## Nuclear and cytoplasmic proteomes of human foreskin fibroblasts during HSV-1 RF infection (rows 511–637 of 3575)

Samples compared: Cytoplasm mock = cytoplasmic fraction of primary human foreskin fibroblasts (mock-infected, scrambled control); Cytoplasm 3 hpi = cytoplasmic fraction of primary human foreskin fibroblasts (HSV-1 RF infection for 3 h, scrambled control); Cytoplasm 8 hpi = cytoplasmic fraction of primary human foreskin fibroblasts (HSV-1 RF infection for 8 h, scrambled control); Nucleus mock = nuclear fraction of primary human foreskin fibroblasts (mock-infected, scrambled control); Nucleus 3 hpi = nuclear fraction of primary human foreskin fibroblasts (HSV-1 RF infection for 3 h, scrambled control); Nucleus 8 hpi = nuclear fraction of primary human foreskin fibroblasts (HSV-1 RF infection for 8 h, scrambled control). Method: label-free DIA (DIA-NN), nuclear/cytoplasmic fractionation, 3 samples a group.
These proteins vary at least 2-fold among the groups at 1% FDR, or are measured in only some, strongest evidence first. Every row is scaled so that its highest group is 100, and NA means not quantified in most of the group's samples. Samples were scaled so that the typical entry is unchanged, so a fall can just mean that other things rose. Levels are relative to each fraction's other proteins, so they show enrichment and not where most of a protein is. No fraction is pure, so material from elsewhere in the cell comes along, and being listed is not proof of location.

  Ribonucleases P/MRP protein subunit POP1 (POP1): Cytoplasm mock = 11, Cytoplasm 3 hpi = 12, Cytoplasm 8 hpi = 18, Nucleus mock = 97, Nucleus 3 hpi = 100, Nucleus 8 hpi = 57
  Alanine--tRNA ligase, cytoplasmic (AARS1): Cytoplasm mock = 100, Cytoplasm 3 hpi = 99, Cytoplasm 8 hpi = 96, Nucleus mock = 11, Nucleus 3 hpi = 11, Nucleus 8 hpi = 14
  Cathepsin D (CTSD): Cytoplasm mock = 100, Cytoplasm 3 hpi = 94, Cytoplasm 8 hpi = 93, Nucleus mock = 16, Nucleus 3 hpi = 8, Nucleus 8 hpi = 12
  Protein SON (SON): Cytoplasm mock = 3, Cytoplasm 3 hpi = 21, Cytoplasm 8 hpi = 4, Nucleus mock = 100, Nucleus 3 hpi = 84, Nucleus 8 hpi = 85
  Huntingtin-interacting protein 1 (HIP1): Cytoplasm mock = 12, Cytoplasm 3 hpi = 15, Cytoplasm 8 hpi = 13, Nucleus mock = 63, Nucleus 3 hpi = 63, Nucleus 8 hpi = 100
  Transgelin-2 (TAGLN2): Cytoplasm mock = 100, Cytoplasm 3 hpi = 95, Cytoplasm 8 hpi = 95, Nucleus mock = 9, Nucleus 3 hpi = 7, Nucleus 8 hpi = 10
  Aldo-keto reductase family 1 member A1 (AKR1A1): Cytoplasm mock = 100, Cytoplasm 3 hpi = 96, Cytoplasm 8 hpi = 97, Nucleus mock = 9, Nucleus 3 hpi = 8, Nucleus 8 hpi = 11
  Small nuclear ribonucleoprotein F (SNRPF): Cytoplasm mock = 9, Cytoplasm 3 hpi = 9, Cytoplasm 8 hpi = 15, Nucleus mock = 100, Nucleus 3 hpi = 100, Nucleus 8 hpi = 44
  PAX3- and PAX7-binding protein 1 (PAXBP1): Cytoplasm mock = 8, Cytoplasm 3 hpi = 16, Cytoplasm 8 hpi = 11, Nucleus mock = 85, Nucleus 3 hpi = 100, Nucleus 8 hpi = 83
  Mitotic spindle assembly checkpoint protein MAD1 (MAD1L1): Cytoplasm mock = 5, Cytoplasm 3 hpi = NA, Cytoplasm 8 hpi = NA, Nucleus mock = 83, Nucleus 3 hpi = 86, Nucleus 8 hpi = 100
  Small nuclear ribonucleoprotein Sm D1 (SNRPD1): Cytoplasm mock = 9, Cytoplasm 3 hpi = 12, Cytoplasm 8 hpi = 16, Nucleus mock = 99, Nucleus 3 hpi = 100, Nucleus 8 hpi = 53
  U3 small nucleolar RNA-associated protein 4 homolog (UTP4): Cytoplasm mock = 5, Cytoplasm 3 hpi = NA, Cytoplasm 8 hpi = 5, Nucleus mock = 87, Nucleus 3 hpi = 100, Nucleus 8 hpi = 99
  Nucleoside diphosphate kinase A (NME1): Cytoplasm mock = 91, Cytoplasm 3 hpi = 100, Cytoplasm 8 hpi = 89, Nucleus mock = 7, Nucleus 3 hpi = 8, Nucleus 8 hpi = 12
  Dynein light chain roadblock-type 1 (DYNLRB1): Cytoplasm mock = 75, Cytoplasm 3 hpi = 100, Cytoplasm 8 hpi = 77, Nucleus mock = 17, Nucleus 3 hpi = 5, Nucleus 8 hpi = 12
  WW domain-binding protein 11 (WBP11): Cytoplasm mock = 9, Cytoplasm 3 hpi = 12, Cytoplasm 8 hpi = 16, Nucleus mock = 100, Nucleus 3 hpi = 80, Nucleus 8 hpi = 41
  ATP-dependent RNA helicase DDX55 (DDX55): Cytoplasm mock = 7, Cytoplasm 3 hpi = 8, Cytoplasm 8 hpi = 11, Nucleus mock = 100, Nucleus 3 hpi = 90, Nucleus 8 hpi = 36
  Gasdermin-E (GSDME): Cytoplasm mock = 90, Cytoplasm 3 hpi = 98, Cytoplasm 8 hpi = 100, Nucleus mock = 4, Nucleus 3 hpi = NA, Nucleus 8 hpi = NA
  Aspartate aminotransferase, mitochondrial (GOT2): Cytoplasm mock = 100, Cytoplasm 3 hpi = 94, Cytoplasm 8 hpi = 97, Nucleus mock = 7, Nucleus 3 hpi = 8, Nucleus 8 hpi = 14
  Tubulin beta-4B chain (TUBB4B): Cytoplasm mock = 79, Cytoplasm 3 hpi = 64, Cytoplasm 8 hpi = 100, Nucleus mock = 5, Nucleus 3 hpi = 5, Nucleus 8 hpi = 9
  Cleavage stimulation factor subunit 1 (CSTF1): Cytoplasm mock = 6, Cytoplasm 3 hpi = 7, Cytoplasm 8 hpi = 12, Nucleus mock = 100, Nucleus 3 hpi = 88, Nucleus 8 hpi = 46
  Plasminogen activator inhibitor 2 (SERPINB2): Cytoplasm mock = 100, Cytoplasm 3 hpi = 97, Cytoplasm 8 hpi = 96, Nucleus mock = 10, Nucleus 3 hpi = 15, Nucleus 8 hpi = 15
  Puromycin-sensitive aminopeptidase (NPEPPS): Cytoplasm mock = 94, Cytoplasm 3 hpi = 100, Cytoplasm 8 hpi = 100, Nucleus mock = 8, Nucleus 3 hpi = 8, Nucleus 8 hpi = 10
  Tubulin beta-6 chain (TUBB6): Cytoplasm mock = 98, Cytoplasm 3 hpi = 92, Cytoplasm 8 hpi = 100, Nucleus mock = 11, Nucleus 3 hpi = 14, Nucleus 8 hpi = 23
  Glutamate dehydrogenase 1, mitochondrial (GLUD1): Cytoplasm mock = 100, Cytoplasm 3 hpi = 95, Cytoplasm 8 hpi = 99, Nucleus mock = 10, Nucleus 3 hpi = 6, Nucleus 8 hpi = 11
  ATP-dependent RNA helicase DDX50 (DDX50): Cytoplasm mock = 5, Cytoplasm 3 hpi = 22, Cytoplasm 8 hpi = 6, Nucleus mock = 90, Nucleus 3 hpi = 100, Nucleus 8 hpi = 54
  B-cell CLL/lymphoma 7 protein family member C (BCL7C): Cytoplasm mock = NA, Cytoplasm 3 hpi = NA, Cytoplasm 8 hpi = 6, Nucleus mock = 87, Nucleus 3 hpi = 100, Nucleus 8 hpi = 36
  Protein disulfide-isomerase A4 (PDIA4): Cytoplasm mock = 95, Cytoplasm 3 hpi = 100, Cytoplasm 8 hpi = 91, Nucleus mock = 10, Nucleus 3 hpi = 9, Nucleus 8 hpi = 12
  Aminopeptidase B (RNPEP): Cytoplasm mock = 95, Cytoplasm 3 hpi = 90, Cytoplasm 8 hpi = 100, Nucleus mock = 13, Nucleus 3 hpi = 7, Nucleus 8 hpi = 15
  Cytosolic non-specific dipeptidase (CNDP2): Cytoplasm mock = 96, Cytoplasm 3 hpi = 100, Cytoplasm 8 hpi = 99, Nucleus mock = 9, Nucleus 3 hpi = 11, Nucleus 8 hpi = 18
  Elongation factor 1-gamma (EEF1G): Cytoplasm mock = 93, Cytoplasm 3 hpi = 83, Cytoplasm 8 hpi = 100, Nucleus mock = 9, Nucleus 3 hpi = 7, Nucleus 8 hpi = 14
  Platelet-activating factor acetylhydrolase IB subunit alpha2 (PAFAH1B2): Cytoplasm mock = 98, Cytoplasm 3 hpi = 95, Cytoplasm 8 hpi = 100, Nucleus mock = 6, Nucleus 3 hpi = 10, Nucleus 8 hpi = 7
  Mediator of RNA polymerase II transcription subunit 4 (MED4): Cytoplasm mock = 8, Cytoplasm 3 hpi = NA, Cytoplasm 8 hpi = 10, Nucleus mock = 80, Nucleus 3 hpi = 100, Nucleus 8 hpi = 64
  Profilin-2 (PFN2): Cytoplasm mock = 96, Cytoplasm 3 hpi = 87, Cytoplasm 8 hpi = 100, Nucleus mock = 9, Nucleus 3 hpi = 11, Nucleus 8 hpi = 20
  Protein disulfide-isomerase A6 (PDIA6): Cytoplasm mock = 93, Cytoplasm 3 hpi = 100, Cytoplasm 8 hpi = 100, Nucleus mock = 9, Nucleus 3 hpi = 6, Nucleus 8 hpi = 11
  Glycogen phosphorylase, brain form (PYGB): Cytoplasm mock = 91, Cytoplasm 3 hpi = 100, Cytoplasm 8 hpi = 92, Nucleus mock = 12, Nucleus 3 hpi = 9, Nucleus 8 hpi = 14
  Carbonyl reductase [NADPH] 1 (CBR1): Cytoplasm mock = 89, Cytoplasm 3 hpi = 96, Cytoplasm 8 hpi = 100, Nucleus mock = 12, Nucleus 3 hpi = 11, Nucleus 8 hpi = 14
  REST corepressor 1 (RCOR1): Cytoplasm mock = 9, Cytoplasm 3 hpi = 8, Cytoplasm 8 hpi = 19, Nucleus mock = 89, Nucleus 3 hpi = 100, Nucleus 8 hpi = 61
  S-adenosylmethionine synthase isoform type-2 (MAT2A): Cytoplasm mock = 100, Cytoplasm 3 hpi = 92, Cytoplasm 8 hpi = 100, Nucleus mock = 7, Nucleus 3 hpi = 7, Nucleus 8 hpi = 9
  Non-selective voltage-gated ion channel VDAC2 (VDAC2): Cytoplasm mock = 8, Cytoplasm 3 hpi = 8, Cytoplasm 8 hpi = 7, Nucleus mock = 47, Nucleus 3 hpi = 76, Nucleus 8 hpi = 100
  Adenylate kinase isoenzyme 1 (AK1): Cytoplasm mock = 93, Cytoplasm 3 hpi = 100, Cytoplasm 8 hpi = 91, Nucleus mock = 10, Nucleus 3 hpi = 10, Nucleus 8 hpi = 13
  Gelsolin (GSN): Cytoplasm mock = 93, Cytoplasm 3 hpi = 100, Cytoplasm 8 hpi = 93, Nucleus mock = 11, Nucleus 3 hpi = 10, Nucleus 8 hpi = 14
  Erlin-1 (ERLIN1): Cytoplasm mock = 13, Cytoplasm 3 hpi = 14, Cytoplasm 8 hpi = 15, Nucleus mock = 83, Nucleus 3 hpi = 85, Nucleus 8 hpi = 100
  Death domain-associated protein 6 (DAXX): Cytoplasm mock = NA, Cytoplasm 3 hpi = NA, Cytoplasm 8 hpi = 8, Nucleus mock = 94, Nucleus 3 hpi = 100, Nucleus 8 hpi = 32
  Lysine-specific histone demethylase 1A (KDM1A): Cytoplasm mock = 8, Cytoplasm 3 hpi = 7, Cytoplasm 8 hpi = 16, Nucleus mock = 83, Nucleus 3 hpi = 100, Nucleus 8 hpi = 48
  Catechol O-methyltransferase (COMT): Cytoplasm mock = 86, Cytoplasm 3 hpi = 100, Cytoplasm 8 hpi = 75, Nucleus mock = 14, Nucleus 3 hpi = 7, Nucleus 8 hpi = 9
  Peptidyl-prolyl cis-trans isomerase FKBP9 (FKBP9): Cytoplasm mock = 93, Cytoplasm 3 hpi = 100, Cytoplasm 8 hpi = 91, Nucleus mock = 12, Nucleus 3 hpi = 9, Nucleus 8 hpi = 11
  Thioredoxin-dependent peroxide reductase, mitochondrial (PRDX3): Cytoplasm mock = 100, Cytoplasm 3 hpi = 96, Cytoplasm 8 hpi = 98, Nucleus mock = 11, Nucleus 3 hpi = 6, Nucleus 8 hpi = 13
  Heterogeneous nuclear ribonucleoprotein F (HNRNPF): Cytoplasm mock = 13, Cytoplasm 3 hpi = 13, Cytoplasm 8 hpi = 13, Nucleus mock = 93, Nucleus 3 hpi = 93, Nucleus 8 hpi = 100
  S1 RNA-binding domain-containing protein 1 (SRBD1): Cytoplasm mock = 7, Cytoplasm 3 hpi = 6, Cytoplasm 8 hpi = NA, Nucleus mock = 95, Nucleus 3 hpi = 100, Nucleus 8 hpi = 68
  Lactoylglutathione lyase (GLO1): Cytoplasm mock = 98, Cytoplasm 3 hpi = 95, Cytoplasm 8 hpi = 100, Nucleus mock = 9, Nucleus 3 hpi = 7, Nucleus 8 hpi = 20
  Ran GTPase-activating protein 1 (RANGAP1): Cytoplasm mock = 15, Cytoplasm 3 hpi = 13, Cytoplasm 8 hpi = 14, Nucleus mock = 78, Nucleus 3 hpi = 89, Nucleus 8 hpi = 100
  Nascent polypeptide-associated complex subunit alpha, muscle-specific form (NACA): Cytoplasm mock = 85, Cytoplasm 3 hpi = 100, Cytoplasm 8 hpi = 71, Nucleus mock = 7, Nucleus 3 hpi = 7, Nucleus 8 hpi = 9
  Septin-9 (SEPTIN9): Cytoplasm mock = 91, Cytoplasm 3 hpi = 100, Cytoplasm 8 hpi = 94, Nucleus mock = 10, Nucleus 3 hpi = 8, Nucleus 8 hpi = 13
  Plectin (PLEC): Cytoplasm mock = 14, Cytoplasm 3 hpi = 15, Cytoplasm 8 hpi = 14, Nucleus mock = 61, Nucleus 3 hpi = 67, Nucleus 8 hpi = 100
  Acyl-CoA-binding domain-containing protein 5 (ACBD5): Cytoplasm mock = 7, Cytoplasm 3 hpi = 5, Cytoplasm 8 hpi = 5, Nucleus mock = 93, Nucleus 3 hpi = 92, Nucleus 8 hpi = 100
  Pre-mRNA-splicing factor RBM22 (RBM22): Cytoplasm mock = 6, Cytoplasm 3 hpi = 8, Cytoplasm 8 hpi = 14, Nucleus mock = 100, Nucleus 3 hpi = 84, Nucleus 8 hpi = 39
  Thioredoxin-like protein 1 (TXNL1): Cytoplasm mock = 97, Cytoplasm 3 hpi = 98, Cytoplasm 8 hpi = 100, Nucleus mock = 37, Nucleus 3 hpi = 33, Nucleus 8 hpi = 14
  Heme-binding protein 1 (HEBP1): Cytoplasm mock = 88, Cytoplasm 3 hpi = 100, Cytoplasm 8 hpi = 91, Nucleus mock = 13, Nucleus 3 hpi = 7, Nucleus 8 hpi = 7
  Epiplakin (EPPK1/PLEC): Cytoplasm mock = 12, Cytoplasm 3 hpi = 14, Cytoplasm 8 hpi = 11, Nucleus mock = 55, Nucleus 3 hpi = 61, Nucleus 8 hpi = 100
  Choline-phosphate cytidylyltransferase A (PCYT1A): Cytoplasm mock = 96, Cytoplasm 3 hpi = 100, Cytoplasm 8 hpi = 91, Nucleus mock = 13, Nucleus 3 hpi = 18, Nucleus 8 hpi = 18
  ATP-dependent 6-phosphofructokinase, liver type (PFKL): Cytoplasm mock = 95, Cytoplasm 3 hpi = 93, Cytoplasm 8 hpi = 100, Nucleus mock = 10, Nucleus 3 hpi = 12, Nucleus 8 hpi = 14
  Alpha-mannosidase 2 (MAN2A1): Cytoplasm mock = 14, Cytoplasm 3 hpi = 15, Cytoplasm 8 hpi = 15, Nucleus mock = 100, Nucleus 3 hpi = 91, Nucleus 8 hpi = 90
  Beta-hexosaminidase subunit alpha (HEXA): Cytoplasm mock = 100, Cytoplasm 3 hpi = 97, Cytoplasm 8 hpi = 92, Nucleus mock = 7, Nucleus 3 hpi = NA, Nucleus 8 hpi = NA
  Heat shock protein beta-1 (HSPB1): Cytoplasm mock = 93, Cytoplasm 3 hpi = 100, Cytoplasm 8 hpi = 95, Nucleus mock = 9, Nucleus 3 hpi = 11, Nucleus 8 hpi = 23
  WD repeat-containing protein 5 (WDR5): Cytoplasm mock = 11, Cytoplasm 3 hpi = 10, Cytoplasm 8 hpi = 14, Nucleus mock = 95, Nucleus 3 hpi = 100, Nucleus 8 hpi = 56
  C-1-tetrahydrofolate synthase, cytoplasmic (MTHFD1): Cytoplasm mock = 94, Cytoplasm 3 hpi = 100, Cytoplasm 8 hpi = 95, Nucleus mock = 13, Nucleus 3 hpi = 14, Nucleus 8 hpi = 18
  Beta-galactosidase (GLB1): Cytoplasm mock = 14, Cytoplasm 3 hpi = 14, Cytoplasm 8 hpi = 16, Nucleus mock = 82, Nucleus 3 hpi = 85, Nucleus 8 hpi = 100
  Macrophage-capping protein (CAPG): Cytoplasm mock = 93, Cytoplasm 3 hpi = 95, Cytoplasm 8 hpi = 100, Nucleus mock = 6, Nucleus 3 hpi = 11, Nucleus 8 hpi = 14
  Ubiquitin carboxyl-terminal hydrolase isozyme L1 (UCHL1): Cytoplasm mock = 100, Cytoplasm 3 hpi = 70, Cytoplasm 8 hpi = 68, Nucleus mock = 10, Nucleus 3 hpi = 5, Nucleus 8 hpi = 8
  1-phosphatidylinositol 4,5-bisphosphate phosphodiesterase delta-3 (PLCD3): Cytoplasm mock = 14, Cytoplasm 3 hpi = 13, Cytoplasm 8 hpi = 15, Nucleus mock = 86, Nucleus 3 hpi = 90, Nucleus 8 hpi = 100
  Notchless protein homolog 1 (NLE1): Cytoplasm mock = 8, Cytoplasm 3 hpi = 9, Cytoplasm 8 hpi = 15, Nucleus mock = 100, Nucleus 3 hpi = 91, Nucleus 8 hpi = 55
  Nucleolar complex protein 4 homolog (NOC4L): Cytoplasm mock = 1, Cytoplasm 3 hpi = 4, Cytoplasm 8 hpi = 4, Nucleus mock = 86, Nucleus 3 hpi = 100, Nucleus 8 hpi = 66
  17S U2 SnRNP complex component HTATSF1 (HTATSF1): Cytoplasm mock = 8, Cytoplasm 3 hpi = 8, Cytoplasm 8 hpi = 16, Nucleus mock = 100, Nucleus 3 hpi = 98, Nucleus 8 hpi = 38
  U3 small nucleolar RNA-associated protein 14 homolog C (UTP14C/UTP14A): Cytoplasm mock = NA, Cytoplasm 3 hpi = NA, Cytoplasm 8 hpi = 5, Nucleus mock = 99, Nucleus 3 hpi = 100, Nucleus 8 hpi = 62
  Peptidyl-prolyl cis-trans isomerase H (PPIH): Cytoplasm mock = 13, Cytoplasm 3 hpi = 15, Cytoplasm 8 hpi = 17, Nucleus mock = 100, Nucleus 3 hpi = 95, Nucleus 8 hpi = 52
  TATA-box-binding protein (TBP): Cytoplasm mock = 6, Cytoplasm 3 hpi = NA, Cytoplasm 8 hpi = NA, Nucleus mock = 77, Nucleus 3 hpi = 87, Nucleus 8 hpi = 100
  Collagen alpha-1(I) chain (COL1A1): Cytoplasm mock = 100, Cytoplasm 3 hpi = 64, Cytoplasm 8 hpi = 9, Nucleus mock = 73, Nucleus 3 hpi = 13, Nucleus 8 hpi = 6
  Myosin phosphatase Rho-interacting protein (MPRIP): Cytoplasm mock = 9, Cytoplasm 3 hpi = 10, Cytoplasm 8 hpi = 11, Nucleus mock = 100, Nucleus 3 hpi = 66, Nucleus 8 hpi = 48
  Isocitrate dehydrogenase [NADP], mitochondrial (IDH2): Cytoplasm mock = 100, Cytoplasm 3 hpi = 90, Cytoplasm 8 hpi = 96, Nucleus mock = 8, Nucleus 3 hpi = 10, Nucleus 8 hpi = 15
  Charged multivesicular body protein 4a (CHMP4A): Cytoplasm mock = 87, Cytoplasm 3 hpi = 100, Cytoplasm 8 hpi = 94, Nucleus mock = 5, Nucleus 3 hpi = NA, Nucleus 8 hpi = NA
  Sister chromatid cohesion protein PDS5 homolog B (PDS5B): Cytoplasm mock = 15, Cytoplasm 3 hpi = 12, Cytoplasm 8 hpi = 15, Nucleus mock = 82, Nucleus 3 hpi = 100, Nucleus 8 hpi = 100
  Polypyrimidine tract-binding protein 1 (PTBP1): Cytoplasm mock = 11, Cytoplasm 3 hpi = 11, Cytoplasm 8 hpi = 15, Nucleus mock = 83, Nucleus 3 hpi = 100, Nucleus 8 hpi = 72
  Erlin-2 (ERLIN2): Cytoplasm mock = 13, Cytoplasm 3 hpi = 15, Cytoplasm 8 hpi = 14, Nucleus mock = 92, Nucleus 3 hpi = 86, Nucleus 8 hpi = 100
  Persulfide dioxygenase ETHE1, mitochondrial (ETHE1): Cytoplasm mock = 98, Cytoplasm 3 hpi = 100, Cytoplasm 8 hpi = 96, Nucleus mock = 8, Nucleus 3 hpi = 7, Nucleus 8 hpi = 8
  Glucosidase 2 subunit beta (PRKCSH): Cytoplasm mock = 91, Cytoplasm 3 hpi = 100, Cytoplasm 8 hpi = 87, Nucleus mock = 11, Nucleus 3 hpi = 6, Nucleus 8 hpi = 14
  Nuclear migration protein nudC (NUDC): Cytoplasm mock = 75, Cytoplasm 3 hpi = 100, Cytoplasm 8 hpi = 65, Nucleus mock = 11, Nucleus 3 hpi = 8, Nucleus 8 hpi = 7
  Integrator complex subunit 8 (INTS8): Cytoplasm mock = NA, Cytoplasm 3 hpi = NA, Cytoplasm 8 hpi = 6, Nucleus mock = 84, Nucleus 3 hpi = 100, Nucleus 8 hpi = 47
  Argininosuccinate synthase (ASS1): Cytoplasm mock = 96, Cytoplasm 3 hpi = 95, Cytoplasm 8 hpi = 100, Nucleus mock = 11, Nucleus 3 hpi = 12, Nucleus 8 hpi = 16
  Armadillo repeat-containing X-linked protein 1 (ARMCX1): Cytoplasm mock = 16, Cytoplasm 3 hpi = 13, Cytoplasm 8 hpi = 15, Nucleus mock = 82, Nucleus 3 hpi = 83, Nucleus 8 hpi = 100
  Merlin (NF2): Cytoplasm mock = 11, Cytoplasm 3 hpi = 11, Cytoplasm 8 hpi = 13, Nucleus mock = 86, Nucleus 3 hpi = 88, Nucleus 8 hpi = 100
  Glutathione S-transferase Mu 3 (GSTM3): Cytoplasm mock = 98, Cytoplasm 3 hpi = 100, Cytoplasm 8 hpi = 100, Nucleus mock = 6, Nucleus 3 hpi = 8, Nucleus 8 hpi = 9
  Calpain-1 catalytic subunit (CAPN1): Cytoplasm mock = 100, Cytoplasm 3 hpi = 100, Cytoplasm 8 hpi = 97, Nucleus mock = 13, Nucleus 3 hpi = 14, Nucleus 8 hpi = 18
  Mediator of RNA polymerase II transcription subunit 17 (MED17): Cytoplasm mock = 5, Cytoplasm 3 hpi = NA, Cytoplasm 8 hpi = NA, Nucleus mock = 83, Nucleus 3 hpi = 100, Nucleus 8 hpi = 66
  SWI/SNF-related matrix-associated actin-dependent regulator of chromatin subfamily A member 1 (SMARCA1): Cytoplasm mock = 10, Cytoplasm 3 hpi = 15, Cytoplasm 8 hpi = 16, Nucleus mock = 98, Nucleus 3 hpi = 100, Nucleus 8 hpi = 60
  Protein S100-A11 (S100A11): Cytoplasm mock = 64, Cytoplasm 3 hpi = 95, Cytoplasm 8 hpi = 100, Nucleus mock = 4, Nucleus 3 hpi = 9, Nucleus 8 hpi = 8
  Nipped-B-like protein (NIPBL): Cytoplasm mock = 8, Cytoplasm 3 hpi = NA, Cytoplasm 8 hpi = 10, Nucleus mock = 100, Nucleus 3 hpi = 93, Nucleus 8 hpi = 61
  Polyglutamine-binding protein 1 (PQBP1): Cytoplasm mock = 11, Cytoplasm 3 hpi = 9, Cytoplasm 8 hpi = 13, Nucleus mock = 100, Nucleus 3 hpi = 82, Nucleus 8 hpi = 39
  MICOS complex subunit MIC27 (APOOL): Cytoplasm mock = 11, Cytoplasm 3 hpi = 14, Cytoplasm 8 hpi = 13, Nucleus mock = 79, Nucleus 3 hpi = 93, Nucleus 8 hpi = 100
  Delta(14)-sterol reductase TM7SF2 (TM7SF2): Cytoplasm mock = 5, Cytoplasm 3 hpi = 9, Cytoplasm 8 hpi = NA, Nucleus mock = 64, Nucleus 3 hpi = 76, Nucleus 8 hpi = 100
  Aflatoxin B1 aldehyde reductase member 2 (AKR7A2): Cytoplasm mock = 100, Cytoplasm 3 hpi = 99, Cytoplasm 8 hpi = 91, Nucleus mock = 11, Nucleus 3 hpi = 10, Nucleus 8 hpi = 14
  Oligoribonuclease, mitochondrial (REXO2): Cytoplasm mock = 100, Cytoplasm 3 hpi = 88, Cytoplasm 8 hpi = 91, Nucleus mock = 12, Nucleus 3 hpi = 3, Nucleus 8 hpi = 26
  Pre-mRNA-splicing regulator WTAP (WTAP): Cytoplasm mock = 5, Cytoplasm 3 hpi = 2, Cytoplasm 8 hpi = 8, Nucleus mock = 100, Nucleus 3 hpi = 99, Nucleus 8 hpi = 53
  Nuclear cap-binding protein subunit 3 (NCBP3): Cytoplasm mock = NA, Cytoplasm 3 hpi = NA, Cytoplasm 8 hpi = 6, Nucleus mock = 100, Nucleus 3 hpi = 91, Nucleus 8 hpi = 45
  Msx2-interacting protein (SPEN): Cytoplasm mock = 10, Cytoplasm 3 hpi = NA, Cytoplasm 8 hpi = 8, Nucleus mock = 92, Nucleus 3 hpi = 100, Nucleus 8 hpi = 68
  Cyclin-dependent kinase 9 (CDK9): Cytoplasm mock = 8, Cytoplasm 3 hpi = 10, Cytoplasm 8 hpi = 11, Nucleus mock = 100, Nucleus 3 hpi = 94, Nucleus 8 hpi = 52
  Myeloid leukemia factor 2 (MLF2): Cytoplasm mock = 14, Cytoplasm 3 hpi = 7, Cytoplasm 8 hpi = NA, Nucleus mock = 100, Nucleus 3 hpi = 99, Nucleus 8 hpi = 76
  Bifunctional purine biosynthesis protein ATIC (ATIC): Cytoplasm mock = 99, Cytoplasm 3 hpi = 100, Cytoplasm 8 hpi = 98, Nucleus mock = 13, Nucleus 3 hpi = 14, Nucleus 8 hpi = 16
  Adenylyl cyclase-associated protein 1 (CAP1): Cytoplasm mock = 100, Cytoplasm 3 hpi = 99, Cytoplasm 8 hpi = 95, Nucleus mock = 10, Nucleus 3 hpi = 9, Nucleus 8 hpi = 13
  Serum response factor-binding protein 1 (SRFBP1): Cytoplasm mock = 12, Cytoplasm 3 hpi = 13, Cytoplasm 8 hpi = 14, Nucleus mock = 100, Nucleus 3 hpi = 94, Nucleus 8 hpi = 97
  Metastasis-associated protein MTA1 (MTA1): Cytoplasm mock = NA, Cytoplasm 3 hpi = NA, Cytoplasm 8 hpi = 7, Nucleus mock = 90, Nucleus 3 hpi = 100, Nucleus 8 hpi = 57
  H/ACA ribonucleoprotein complex subunit 2 (NHP2): Cytoplasm mock = 12, Cytoplasm 3 hpi = 8, Cytoplasm 8 hpi = 10, Nucleus mock = 87, Nucleus 3 hpi = 100, Nucleus 8 hpi = 83
  Elongation factor 1-delta (EEF1D): Cytoplasm mock = 98, Cytoplasm 3 hpi = 93, Cytoplasm 8 hpi = 100, Nucleus mock = 11, Nucleus 3 hpi = 8, Nucleus 8 hpi = 14
  Ribosomal RNA processing protein 1 homolog A (RRP1): Cytoplasm mock = NA, Cytoplasm 3 hpi = NA, Cytoplasm 8 hpi = 5, Nucleus mock = 100, Nucleus 3 hpi = 92, Nucleus 8 hpi = 90
  Lysosome-associated membrane glycoprotein 1 (LAMP1): Cytoplasm mock = 95, Cytoplasm 3 hpi = 77, Cytoplasm 8 hpi = 100, Nucleus mock = 8, Nucleus 3 hpi = 8, Nucleus 8 hpi = 9
  Acyl-protein thioesterase 1 (LYPLA1): Cytoplasm mock = 100, Cytoplasm 3 hpi = 100, Cytoplasm 8 hpi = 98, Nucleus mock = 9, Nucleus 3 hpi = 7, Nucleus 8 hpi = 9
  Piezo-type mechanosensitive ion channel component 1 (PIEZO1): Cytoplasm mock = 16, Cytoplasm 3 hpi = 14, Cytoplasm 8 hpi = 17, Nucleus mock = 93, Nucleus 3 hpi = 100, Nucleus 8 hpi = 93
  Adapter SH3BGRL (SH3BGRL): Cytoplasm mock = 87, Cytoplasm 3 hpi = 100, Cytoplasm 8 hpi = 100, Nucleus mock = 6, Nucleus 3 hpi = 6, Nucleus 8 hpi = 6
  Chromosome alignment-maintaining phosphoprotein 1 (CHAMP1): Cytoplasm mock = 10, Cytoplasm 3 hpi = 10, Cytoplasm 8 hpi = 13, Nucleus mock = 85, Nucleus 3 hpi = 100, Nucleus 8 hpi = 71
  Alpha-1,3-mannosyl-glycoprotein 2-beta-N-acetylglucosaminyltransferase (MGAT1): Cytoplasm mock = 16, Cytoplasm 3 hpi = 15, Cytoplasm 8 hpi = 18, Nucleus mock = 99, Nucleus 3 hpi = 100, Nucleus 8 hpi = 92
  Pogo transposable element with ZNF domain (POGZ): Cytoplasm mock = 6, Cytoplasm 3 hpi = 6, Cytoplasm 8 hpi = 10, Nucleus mock = 90, Nucleus 3 hpi = 100, Nucleus 8 hpi = 84
  Putative lipid scramblase CLPTM1 (CLPTM1): Cytoplasm mock = 100, Cytoplasm 3 hpi = 87, Cytoplasm 8 hpi = 95, Nucleus mock = 22, Nucleus 3 hpi = NA, Nucleus 8 hpi = 5
  Actin-related protein 2 (ACTR2): Cytoplasm mock = 14, Cytoplasm 3 hpi = 11, Cytoplasm 8 hpi = 12, Nucleus mock = 48, Nucleus 3 hpi = 75, Nucleus 8 hpi = 100
  Serine/threonine-protein phosphatase 2A 55 kDa regulatory subunit B alpha isoform (PPP2R2A): Cytoplasm mock = 95, Cytoplasm 3 hpi = 94, Cytoplasm 8 hpi = 100, Nucleus mock = 11, Nucleus 3 hpi = 11, Nucleus 8 hpi = 11
  Actin-related protein 2/3 complex subunit 5 (ARPC5): Cytoplasm mock = 14, Cytoplasm 3 hpi = 12, Cytoplasm 8 hpi = 10, Nucleus mock = 39, Nucleus 3 hpi = 79, Nucleus 8 hpi = 100
  U2 snRNP-associated SURP motif-containing protein (U2SURP): Cytoplasm mock = 13, Cytoplasm 3 hpi = 13, Cytoplasm 8 hpi = 18, Nucleus mock = 97, Nucleus 3 hpi = 100, Nucleus 8 hpi = 49
  Septin-11 (SEPTIN11): Cytoplasm mock = 100, Cytoplasm 3 hpi = 96, Cytoplasm 8 hpi = 99, Nucleus mock = 9, Nucleus 3 hpi = 8, Nucleus 8 hpi = 13
  DNA-directed RNA polymerase II subunit RPB7 (POLR2G): Cytoplasm mock = 11, Cytoplasm 3 hpi = 13, Cytoplasm 8 hpi = 12, Nucleus mock = 100, Nucleus 3 hpi = 95, Nucleus 8 hpi = 83